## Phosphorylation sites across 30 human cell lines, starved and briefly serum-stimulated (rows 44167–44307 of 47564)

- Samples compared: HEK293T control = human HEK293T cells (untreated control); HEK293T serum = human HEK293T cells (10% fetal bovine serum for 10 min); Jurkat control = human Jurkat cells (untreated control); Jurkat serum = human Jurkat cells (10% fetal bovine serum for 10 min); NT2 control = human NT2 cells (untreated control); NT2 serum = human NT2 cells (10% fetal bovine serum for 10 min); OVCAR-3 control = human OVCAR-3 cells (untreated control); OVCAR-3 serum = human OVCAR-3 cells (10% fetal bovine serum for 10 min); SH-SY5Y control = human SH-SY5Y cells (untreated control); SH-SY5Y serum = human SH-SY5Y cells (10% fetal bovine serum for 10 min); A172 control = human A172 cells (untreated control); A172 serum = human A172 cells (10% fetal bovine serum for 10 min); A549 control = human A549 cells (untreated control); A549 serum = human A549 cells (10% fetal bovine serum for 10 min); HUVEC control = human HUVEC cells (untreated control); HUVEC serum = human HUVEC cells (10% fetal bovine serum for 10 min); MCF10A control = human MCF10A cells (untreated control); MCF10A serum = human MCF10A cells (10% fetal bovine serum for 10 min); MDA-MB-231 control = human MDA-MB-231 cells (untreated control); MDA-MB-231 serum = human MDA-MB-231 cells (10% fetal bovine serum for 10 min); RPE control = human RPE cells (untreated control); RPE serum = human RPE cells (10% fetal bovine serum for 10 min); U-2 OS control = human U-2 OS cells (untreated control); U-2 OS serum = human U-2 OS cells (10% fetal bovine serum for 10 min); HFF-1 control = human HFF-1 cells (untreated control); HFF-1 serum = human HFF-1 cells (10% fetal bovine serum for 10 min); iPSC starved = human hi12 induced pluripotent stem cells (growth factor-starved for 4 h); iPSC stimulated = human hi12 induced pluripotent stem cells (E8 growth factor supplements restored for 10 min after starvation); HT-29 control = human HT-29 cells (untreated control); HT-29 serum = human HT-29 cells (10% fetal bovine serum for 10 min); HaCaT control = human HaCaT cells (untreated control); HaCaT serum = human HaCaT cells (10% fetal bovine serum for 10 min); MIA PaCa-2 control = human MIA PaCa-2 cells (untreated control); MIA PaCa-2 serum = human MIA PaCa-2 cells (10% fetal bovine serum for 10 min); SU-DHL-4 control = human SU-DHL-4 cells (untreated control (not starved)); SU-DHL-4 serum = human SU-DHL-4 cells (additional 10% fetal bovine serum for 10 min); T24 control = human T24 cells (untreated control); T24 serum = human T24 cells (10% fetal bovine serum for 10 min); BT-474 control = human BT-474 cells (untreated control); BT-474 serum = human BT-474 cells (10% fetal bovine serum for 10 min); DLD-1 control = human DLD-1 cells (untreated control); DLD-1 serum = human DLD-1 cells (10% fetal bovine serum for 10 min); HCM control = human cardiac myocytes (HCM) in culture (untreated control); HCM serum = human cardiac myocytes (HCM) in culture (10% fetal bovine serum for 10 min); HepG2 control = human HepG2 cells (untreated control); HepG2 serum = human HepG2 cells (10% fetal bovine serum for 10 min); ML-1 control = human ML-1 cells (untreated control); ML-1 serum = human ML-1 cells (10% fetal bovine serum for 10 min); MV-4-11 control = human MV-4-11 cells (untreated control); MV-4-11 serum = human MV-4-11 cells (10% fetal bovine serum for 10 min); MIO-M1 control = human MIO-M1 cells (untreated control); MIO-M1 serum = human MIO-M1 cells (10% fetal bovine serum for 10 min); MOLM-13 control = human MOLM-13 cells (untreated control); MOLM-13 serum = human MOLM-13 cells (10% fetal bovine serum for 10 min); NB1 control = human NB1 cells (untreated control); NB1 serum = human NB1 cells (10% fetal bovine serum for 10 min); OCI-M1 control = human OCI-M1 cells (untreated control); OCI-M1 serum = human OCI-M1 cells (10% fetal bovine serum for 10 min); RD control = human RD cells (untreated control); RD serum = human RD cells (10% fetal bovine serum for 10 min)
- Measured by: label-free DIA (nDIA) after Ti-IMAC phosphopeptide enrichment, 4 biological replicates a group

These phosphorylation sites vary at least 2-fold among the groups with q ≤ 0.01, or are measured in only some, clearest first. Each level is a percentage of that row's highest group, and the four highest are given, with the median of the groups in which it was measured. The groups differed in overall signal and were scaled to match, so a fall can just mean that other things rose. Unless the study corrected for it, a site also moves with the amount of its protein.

Importin subunit alpha-1 (KPNA2 T61) [P52292]: SH-SY5Y serum (100), A549 serum (73), SH-SY5Y control (70), MOLM-13 serum (59), median of 8 (38); Regulator of nonsense transcripts 1 (UPF1 Y1118) [Q92900]: MV-4-11 serum (100), MV-4-11 control (68), SU-DHL-4 serum (31), MOLM-13 control (22), median of 6 (22); Histamine H1 receptor (HRH1 S271) [P35367]: MDA-MB-231 control (100), MDA-MB-231 serum (8); Peroxisomal multifunctional enzyme type 2 (HSD17B4 S300) [P51659]: A549 serum (100), MDA-MB-231 serum (99), OCI-M1 serum (82), MDA-MB-231 control (66), median of 8 (60); Dachshund homolog 1 (DACH1 S398) [Q9UI36]: OCI-M1 serum (100), OCI-M1 control (67), OVCAR-3 control (66), OVCAR-3 serum (8); E3 ubiquitin-protein ligase TRIP12 (TRIP12 S34) [Q14669]: RD control (100), RD serum (7); Rho guanine nucleotide exchange factor 26 (ARHGEF26 S257) [Q96DR7]: T24 serum (100), T24 control (9); Transcription factor HIVEP2 (HIVEP2 T38) [P31629]: HEK293T control (100), HEK293T serum (10); Signal-induced proliferation-associated 1-like protein 3 (SIPA1L3 T1117) [O60292]: T24 control (100), BT-474 serum (73), T24 serum (67), BT-474 control (47), median of 12 (39); Bifunctional glutamate/proline--tRNA ligase (EPRS1 S998) [P07814]: MCF10A serum (100), MCF10A control (82), NT2 serum (18), NT2 control (9); Focal adhesion kinase 1 (PTK2 S705) [Q05397]: A549 control (100), A549 serum (32), MCF10A serum (17), ML-1 serum (16), median of 8 (14); Homeobox protein PKNOX1 (PKNOX1 S324) [P55347]: SH-SY5Y serum (100), SH-SY5Y control (11); Ankyrin-3 (ANK3 S1405) [Q12955]: BT-474 control (100), OVCAR-3 control (67), HCM control (61), OVCAR-3 serum (40), median of 6 (40); UPF0688 protein C1orf174 (C1orf174 S153) [Q8IYL3]: T24 control (100), T24 serum (49), OVCAR-3 control (16), OVCAR-3 serum (14); Trafficking protein particle complex subunit 9 (TRAPPC9 Y573) [Q96Q05]: MDA-MB-231 serum (100), MDA-MB-231 control (9); Serine racemase (SRR S339) [Q9GZT4]: SH-SY5Y control (100), MIO-M1 control (86), HUVEC control (42), HUVEC serum (32), median of 8 (32).
Zinc finger protein 217 (ZNF217 Y1041) [O75362]: A172 control (100), A172 serum (46), HFF-1 serum (11), HFF-1 control (9); Pleckstrin homology domain-containing family M member 1 (PLEKHM1 S432) [Q9Y4G2]: HepG2 serum (100), HepG2 control (80), MDA-MB-231 serum (58), MDA-MB-231 control (55), median of 6 (55); WASH complex subunit 4 (WASHC4 T1165) [Q2M389]: MOLM-13 control (100), MOLM-13 serum (7); Dual specificity protein phosphatase 16 (DUSP16 Y513) [Q9BY84]: HT-29 control (100), RD serum (79), MIA PaCa-2 control (73), RD control (72), median of 6 (72); Plakophilin-2 (PKP2 S342) [Q99959]: HaCaT control (100), HepG2 serum (93), HepG2 control (79), HaCaT serum (10); Serine/threonine-protein kinase SIK2 (SIK2 S554) [Q9H0K1]: HFF-1 control (100), NB1 control (78), NB1 serum (26), HFF-1 serum (21); Rho guanine nucleotide exchange factor TIAM2 (TIAM2 S222) [Q8IVF5]: U-2 OS serum (100), U-2 OS control (10); Serine/arginine repetitive matrix protein 2 (SRRM2 Y145) [Q9UQ35]: A172 serum (100), A172 control (68), MDA-MB-231 control (31), SH-SY5Y control (23), median of 6 (23); Zinc finger protein 746 (ZNF746 T603) [Q6NUN9]: SH-SY5Y serum (100), ML-1 control (42), ML-1 serum (10), DLD-1 control (7), median of 6 (7); Rap1 GTPase-activating protein 2 (RAP1GAP2 S505) [Q684P5]: U-2 OS serum (100), NB1 serum (29), NT2 control (26), U-2 OS control (15), median of 6 (15); GRAM domain-containing protein 2B (GRAMD2B T51) [Q96HH9]: HFF-1 serum (100), DLD-1 serum (89), T24 serum (40), HFF-1 control (22), median of 6 (22); Glutamate receptor-interacting protein 1 (GRIP1 S783) [Q9Y3R0]: HaCaT control (100), OVCAR-3 serum (90), HaCaT serum (76), OVCAR-3 control (61), median of 8 (39); Lipolysis-stimulated lipoprotein receptor (LSR Y372) [Q86X29]: MDA-MB-231 control (100), MDA-MB-231 serum (98), HUVEC serum (48), BT-474 control (43), median of 10 (34); NKG2-C type II integral membrane protein (KLRC2 Y59) [P26717]: ML-1 serum (100), ML-1 control (13); Probable ATP-dependent RNA helicase DDX5 (DDX5 S454) [P17844]: RD control (100), Jurkat control (46), RD serum (30), Jurkat serum (9); GATOR2 complex protein WDR59 (WDR59 S816) [Q6PJI9]: MCF10A serum (100), MCF10A control (8).
Genetic suppressor element 1 (GSE1 S939) [Q14687]: OCI-M1 serum (100), OCI-M1 control (68), MIO-M1 control (12), MIO-M1 serum (12); Rap guanine nucleotide exchange factor 1 (RAPGEF1 T749) [Q13905]: MIO-M1 control (100), MIO-M1 serum (70), ML-1 control (39), ML-1 serum (39), median of 6 (39); Activity-dependent neuroprotector homeobox protein (ADNP S805) [Q9H2P0]: T24 serum (100), T24 control (98), OCI-M1 control (84), OVCAR-3 control (82), median of 16 (56); Methylcytosine dioxygenase TET1 (TET1 S1304) [Q8NFU7]: iPSC starved (100), iPSC stimulated (98), NB1 control (98), NT2 control (96), median of 12 (87); Charged multivesicular body protein 6 (CHMP6 T130) [Q96FZ7]: RPE serum (100), SH-SY5Y serum (98), RPE control (54), HUVEC serum (46), median of 10 (32); Protein C-ets-1 (ETS1 S270) [P14921]: Jurkat serum (100), Jurkat control (7); Periodic tryptophan protein 1 homolog (PWP1 T21) [Q13610]: Jurkat control (100), MOLM-13 control (93), OCI-M1 control (91), Jurkat serum (89), median of 18 (50); Deoxynucleotidyltransferase terminal-interacting protein 2 (DNTTIP2 S251) [Q5QJE6]: iPSC stimulated (100), OVCAR-3 serum (92), U-2 OS serum (89), U-2 OS control (42), median of 8 (36); TraB domain-containing protein (TRABD T310) [Q9H4I3]: OCI-M1 control (100), OCI-M1 serum (8); DNA polymerase zeta catalytic subunit (REV3L Y1038) [O60673]: MV-4-11 control (100), OVCAR-3 serum (54), OCI-M1 control (48), MV-4-11 serum (30), median of 8 (24); E3 ubiquitin-protein ligase RLIM (RLIM S345) [Q9NVW2]: MIO-M1 serum (100), HEK293T serum (72), HEK293T control (67), MV-4-11 serum (39), median of 8 (33); Serine/threonine-protein kinase VRK3 (VRK3 S348) [Q8IV63]: MOLM-13 serum (100), MOLM-13 control (90), OCI-M1 control (59), MV-4-11 control (49), median of 8 (40); Rho guanine nucleotide exchange factor 7 (ARHGEF7 S700) [Q14155]: NT2 control (100), NT2 serum (11); Histone-lysine N-methyltransferase EZH2 (EZH2 T416) [Q15910]: HEK293T control (100), SH-SY5Y control (87), OVCAR-3 control (80), OVCAR-3 serum (55), median of 10 (40); SH3 domain and tetratricopeptide repeat-containing protein 2 (SH3TC2 S29) [Q8TF17]: MCF10A serum (100), MCF10A control (96), MIA PaCa-2 control (35), MIA PaCa-2 serum (12); Nuclear factor of activated T-cells, cytoplasmic 1 (NFATC1 T284) [O95644]: SU-DHL-4 serum (100), SU-DHL-4 control (10).
Small ribosomal subunit protein bS6m (MRPS6 T25) [P82932]: MV-4-11 serum (100), MV-4-11 control (80), SU-DHL-4 serum (21), SU-DHL-4 control (15); Inositol 1,4,5-trisphosphate-gated calcium channel ITPR3 (ITPR3 Y1842) [Q14573]: MCF10A serum (100), NT2 serum (65), MCF10A control (36), NT2 control (34), median of 6 (34); Dihydropyrimidinase-related protein 1 (CRMP1 S522) [Q14194]: NB1 control (100), SH-SY5Y control (100), NB1 serum (44), SH-SY5Y serum (16); EH domain-containing protein 1 (EHD1 S349) [Q9H4M9]: HCM serum (100), A172 control (89), SU-DHL-4 control (79), MDA-MB-231 serum (78), median of 16 (56); Uncharacterized protein C15orf39 (C15orf39 S497) [Q6ZRI6]: iPSC stimulated (100), iPSC starved (59), HFF-1 control (30), HFF-1 serum (17); Probable ATP-dependent RNA helicase DHX34 (DHX34 S976) [Q14147]: iPSC stimulated (100), iPSC starved (9); Diphosphoinositol polyphosphate phosphohydrolase 3-beta (NUDT11 S148) [Q96G61]: HEK293T control (100), HEK293T serum (8); Growth arrest-specific protein 7 (GAS7 S376) [O60861]: MOLM-13 control (100), MOLM-13 serum (97), Jurkat control (67), SU-DHL-4 control (47), median of 8 (32); Serine/threonine-protein kinase BRSK1 (BRSK1 T583) [Q8TDC3]: SH-SY5Y serum (100), A172 control (64), SH-SY5Y control (47), A172 serum (8); Scavenger receptor class F member 2 (SCARF2 S591) [Q96GP6]: MIO-M1 control (100), RPE serum (42), RPE control (15), MIO-M1 serum (6); Hsc70-interacting protein (ST13 S79) [P50502]: MIA PaCa-2 serum (100), MIA PaCa-2 control (91), SU-DHL-4 serum (12), SU-DHL-4 control (9); Piezo-type mechanosensitive ion channel component 2 (PIEZO2 S838) [Q9H5I5]: HepG2 serum (100), HepG2 control (83), MIO-M1 control (64), MIO-M1 serum (58), median of 6 (58); Filamin-A (FLNA S2081) [P21333]: MIO-M1 control (100), MIO-M1 serum (73), A172 control (62), A172 serum (16); Zinc finger and SCAN domain-containing protein 10 (ZSCAN10 S322) [Q96SZ4]: iPSC stimulated (100), iPSC starved (88), NT2 serum (49), NT2 control (25); Regulating synaptic membrane exocytosis protein 2 (RIMS2 S1106) [Q9UQ26]: NT2 control (100), NT2 serum (85), RPE serum (46), RPE control (7); ATPase family AAA domain-containing protein 2 (ATAD2 Y322) [Q6PL18]: T24 control (100), HT-29 control (54), U-2 OS control (46), HT-29 serum (20), median of 6 (20).
Protein Smaug homolog 1 (SAMD4A T632) [Q9UPU9]: MDA-MB-231 serum (100), MDA-MB-231 control (44), U-2 OS serum (25), U-2 OS control (14); Histone-lysine N-methyltransferase 2A (KMT2A S926) [Q03164]: HEK293T control (100), OCI-M1 control (97), NT2 control (96), HT-29 serum (86), median of 14 (57); GTPase-activating Rap/Ran-GAP domain-like protein 3 (GARNL3 S869) [Q5VVW2]: BT-474 serum (100), NB1 control (91), NB1 serum (69), BT-474 control (38), median of 6 (38); Protein ITPRID2 (ITPRID2 S1010) [P28290]: MCF10A serum (100), MCF10A control (90), T24 serum (72), HUVEC control (18), median of 6 (18); WASH complex subunit 4 (WASHC4 S7) [Q2M389]: Jurkat serum (100), A172 serum (90), Jurkat control (88), U-2 OS serum (79), median of 10 (31); Amphoterin-induced protein 2 (AMIGO2 S451 and/or S454) [Q86SJ2]: U-2 OS serum (100), U-2 OS control (16); Protein GOLM2 (GOLM2 S350) [Q6P4E1]: T24 serum (100), T24 control (79), HaCaT serum (9), HaCaT control (7); GON-4-like protein (GON4L S1009) [Q3T8J9]: OCI-M1 control (100), OCI-M1 serum (67), ML-1 control (13), ML-1 serum (7); Netrin receptor UNC5D (UNC5D S437) [Q6UXZ4]: RD serum (100), RD control (80), iPSC starved (22), iPSC stimulated (9); SH3 domain-containing kinase-binding protein 1 (SH3KBP1 S165) [Q96B97]: SU-DHL-4 serum (100), Jurkat control (56), Jurkat serum (56), MOLM-13 serum (22), median of 6 (22); La-related protein 4B (LARP4B S451) [Q92615]: T24 control (100), BT-474 control (90), BT-474 serum (61), SU-DHL-4 control (42), median of 8 (30); PC4 and SFRS1-interacting protein (PSIP1 S496) [O75475]: Jurkat control (100), Jurkat serum (9); Prolactin receptor (PRLR S356) [P16471]: BT-474 control (100), BT-474 serum (98), OVCAR-3 serum (19), OVCAR-3 control (15); Rho guanine nucleotide exchange factor 6 (ARHGEF6 T133) [Q15052]: MIO-M1 control (100), RD control (85), HCM control (43), MV-4-11 serum (41), median of 8 (32); Cysteine-rich tail protein 1 (CYSRT1 S16) [A8MQ03]: MCF10A serum (100), MCF10A control (72), HaCaT serum (58), MDA-MB-231 control (55), median of 8 (48); Synergin gamma (SYNRG S852) [Q9UMZ2]: Jurkat serum (100), Jurkat control (80), MV-4-11 serum (34), MOLM-13 control (31), median of 6 (31).
Extended synaptotagmin-1 (ESYT1 S38) [Q9BSJ8]: T24 control (100), HT-29 serum (77), HT-29 control (71), T24 serum (7); DNA helicase MCM9 (MCM9 S934) [Q9NXL9]: BT-474 control (100), DLD-1 control (14), DLD-1 serum (14), BT-474 serum (6); Ankyrin repeat and LEM domain-containing protein 2 (ANKLE2 S496) [Q86XL3]: iPSC stimulated (100), NT2 serum (59), iPSC starved (55), NT2 control (28), median of 8 (26); Proliferation marker protein Ki-67 (MKI67 S276) [P46013]: A549 serum (100), A549 control (87), MIA PaCa-2 control (19), MIA PaCa-2 serum (14); Transformation/transcription domain-associated protein (TRRAP S3804) [Q9Y4A5]: HFF-1 control (100), HFF-1 serum (67), T24 serum (50), MV-4-11 control (14), median of 6 (14); CREB-regulated transcription coactivator 1 (CRTC1 Y50) [Q6UUV9]: U-2 OS control (100), SH-SY5Y serum (83), U-2 OS serum (35), SH-SY5Y control (8); Caskin-1 (CASKIN1 S706) [Q8WXD9]: NT2 control (100), NT2 serum (8); Radiation-inducible immediate-early gene IEX-1 (IER3 T18) [P46695]: ML-1 serum (100), HCM serum (96), HUVEC control (33), MDA-MB-231 serum (26), median of 10 (17); Heterogeneous nuclear ribonucleoprotein Q (SYNCRIP T162) [O60506]: MIO-M1 serum (100), MIO-M1 control (65), OCI-M1 serum (25), OCI-M1 control (6); Protein CUSTOS (CUSTOS S179) [Q96C57]: Jurkat serum (100), Jurkat control (89), HEK293T serum (83), A549 control (74), median of 60 (42); Solute carrier family 12 member 2 (SLC12A2 S953) [P55011]: HT-29 control (100), DLD-1 serum (55), HT-29 serum (35), DLD-1 control (23), median of 6 (23); Centromere protein U (CENPU S190) [Q71F23]: U-2 OS serum (100), U-2 OS control (29), BT-474 control (16), BT-474 serum (14); 2-(3-amino-3-carboxypropyl)histidine synthase subunit 1 (DPH1 S216) [Q9BZG8]: OVCAR-3 serum (100), MV-4-11 serum (95), SH-SY5Y control (38), OVCAR-3 control (30), median of 8 (23); EMILIN-3 (EMILIN3 S206) [Q9NT22]: NT2 serum (100), NT2 control (9); TAF6-like RNA polymerase II p300/CBP-associated factor-associated factor 65 kDa subunit 6L (TAF6L S495) [Q9Y6J9]: Jurkat serum (100), A549 control (91), Jurkat control (89), MCF10A serum (85), median of 38 (25); Outer kinetochore KNL1 complex subunit KNL1 (KNL1 S1085) [Q8NG31]: MDA-MB-231 serum (100), MDA-MB-231 control (9).
Storkhead-box protein 2 (STOX2 S846) [Q9P2F5]: OVCAR-3 serum (100), OVCAR-3 control (40), ML-1 serum (39), HEK293T control (26), median of 6 (26); Pleckstrin homology domain-containing family A member 7 (PLEKHA7 S689) [Q6IQ23]: HaCaT control (100), HaCaT serum (60), Jurkat control (16), Jurkat serum (8); Interleukin-1 receptor type 1 (IL1R1 S553) [P14778]: HCM control (100), HCM serum (61), A549 serum (53), OVCAR-3 control (36), median of 8 (31); Zinc finger and BTB domain-containing protein 8A (ZBTB8A S161) [Q96BR9]: HEK293T control (100), NT2 control (94), Jurkat control (93), HEK293T serum (92), median of 52 (48); Melanotransferrin (MELTF S461) [P08582]: T24 serum (100), T24 control (79), MOLM-13 control (39), MOLM-13 serum (19); Forkhead box protein K2 (FOXK2 S385) [Q01167]: OCI-M1 control (100), OCI-M1 serum (8); Microtubule-associated tumor suppressor 1 (MTUS1 S761) [Q9ULD2]: OVCAR-3 serum (100), OVCAR-3 control (10); Ras-specific guanine nucleotide-releasing factor RalGPS2 (RALGPS2 Y53) [Q86X27]: DLD-1 control (100), DLD-1 serum (7); RNA-binding protein FXR2 (FXR2 S509) [P51116]: OVCAR-3 serum (100), HT-29 serum (17), HT-29 control (17), OVCAR-3 control (12); Calcium load-activated calcium channel (TMCO1 S235) [Q9UM00]: T24 serum (100), T24 control (82), ML-1 control (69), SH-SY5Y control (57), median of 12 (39); N-alpha-acetyltransferase 80 (NAA80 S6) [Q93015]: BT-474 serum (100), BT-474 control (7); Nuclear pore complex protein Nup214 (NUP214 S1181) [P35658]: iPSC starved (100), MDA-MB-231 control (92), BT-474 serum (74), HFF-1 control (44), median of 16 (21); E3 ubiquitin-protein ligase UBR5 (UBR5 S578) [O95071]: MOLM-13 control (100), OCI-M1 control (93), MOLM-13 serum (65), A549 control (50), median of 6 (50); Emerin (EMD S52) [P50402]: A172 serum (100), A172 control (6); Transmembrane gamma-carboxyglutamic acid protein 1 (PRRG1 Y196) [O14668]: HUVEC serum (100), A172 serum (21), HUVEC control (11), A172 control (7); Lipid droplet assembly factor 1 (LDAF1 S26) [Q96B96]: HT-29 serum (100), HT-29 control (79), BT-474 control (31), BT-474 serum (26), median of 6 (26).
Abasic site processing protein HMCES (HMCES T330) [Q96FZ2]: SU-DHL-4 control (100), SU-DHL-4 serum (86), MIA PaCa-2 control (24), MIA PaCa-2 serum (16); Gamma-taxilin (TXLNG T474) [Q9NUQ3]: SH-SY5Y control (100), SH-SY5Y serum (43), RPE serum (28), RPE control (6); Zinc finger protein 827 (ZNF827 S504) [Q17R98]: HaCaT control (100), HaCaT serum (8); Pituitary adenylate cyclase-activating polypeptide type I receptor (ADCYAP1R1 S434) [P41586]: NB1 serum (100), NB1 control (16); Rho GTPase-activating protein 24 (ARHGAP24 S456) [Q8N264]: HUVEC control (100), HUVEC serum (95), HCM control (52), HCM serum (45), median of 8 (41); Adenylate cyclase type 2 (ADCY2 S472) [Q08462]: iPSC starved (100), iPSC stimulated (67), NT2 control (31), NT2 serum (24); Golgin subfamily A member 3 (GOLGA3 S395) [Q08378]: Jurkat serum (100), Jurkat control (7); WW domain-containing adapter protein with coiled-coil (WAC S62) [Q9BTA9]: HEK293T control (100), NT2 control (93), SH-SY5Y control (76), Jurkat control (67), median of 12 (35); Solute carrier family 23 member 2 (SLC23A2 T79) [Q9UGH3]: A172 serum (100), A172 control (16); BSD domain-containing protein 1 (BSDC1 Y18) [Q9NW68]: BT-474 control (100), SH-SY5Y serum (71), HepG2 serum (50), HepG2 control (44), median of 6 (44); Nuclear pore complex protein Nup98-Nup96 (NUP98 S683) [P52948]: MOLM-13 serum (100), HEK293T serum (92), MOLM-13 control (78), MCF10A control (76), median of 50 (53); DNA annealing helicase and endonuclease ZRANB3 (ZRANB3 S569) [Q5FWF4]: iPSC stimulated (100), iPSC starved (8); G protein-regulated inducer of neurite outgrowth 1 (GPRIN1 S507) [Q7Z2K8]: NB1 serum (100), NB1 control (91), T24 serum (31), SH-SY5Y serum (28), median of 6 (28); Transcription factor E3 (TFE3 T206) [P19532]: RPE serum (100), A172 control (93), A172 serum (87), HFF-1 serum (71), median of 6 (71); Ankyrin-2 (ANK2 S2454) [Q01484]: NB1 control (100), NB1 serum (86), OVCAR-3 control (47), SH-SY5Y control (33), median of 6 (33); Centromere protein F (CENPF S2024) [P49454]: iPSC starved (100), iPSC stimulated (8).
Adenylate cyclase type 4 (ADCY4 S520) [Q8NFM4]: HUVEC serum (100), HUVEC control (94), HFF-1 serum (26), HFF-1 control (22); Zinc finger protein 768 (ZNF768 Y142) [Q9H5H4]: HaCaT control (100), HaCaT serum (11); Clathrin interactor 1 (CLINT1 S173) [Q14677]: MCF10A serum (100), MCF10A control (14); Roundabout homolog 1 (ROBO1 T1240) [Q9Y6N7]: U-2 OS serum (100), iPSC stimulated (90), U-2 OS control (51), RD control (16), median of 6 (16); Kinesin light chain 2 (KLC2 S608) [Q9H0B6]: Jurkat serum (100), Jurkat control (86), T24 serum (64), T24 control (11); Tether containing UBX domain for GLUT4 (ASPSCR1 S197) [Q9BZE9]: U-2 OS serum (100), NT2 serum (33), U-2 OS control (25), NT2 control (9); Katanin-interacting protein (KATNIP S718) [O60303]: RD serum (100), RD control (99), NB1 control (96), NB1 serum (74), median of 12 (57); Ubiquitin conjugation factor E4 B (UBE4B S88) [O95155]: iPSC stimulated (100), iPSC starved (97), RPE control (95), U-2 OS control (94), median of 58 (51); Myosin-9 (MYH9 T638) [P35579]: RPE serum (100), RPE control (95), MV-4-11 control (94), HFF-1 control (93), median of 10 (37); Selenocysteine insertion sequence-binding protein 2-like (SECISBP2L S231) [Q93073]: HCM serum (100), HaCaT serum (86), T24 serum (79), MOLM-13 control (50), median of 10 (31); Pre-mRNA-splicing factor CWC25 homolog (CWC25 S399) [Q9NXE8]: Jurkat control (100), Jurkat serum (9); Adenosine deaminase (ADA T4) [P00813]: Jurkat control (100), Jurkat serum (69), HUVEC control (29), HUVEC serum (26); Growth/differentiation factor 15 (GDF15 T78) [Q99988]: MCF10A control (100), MCF10A serum (9).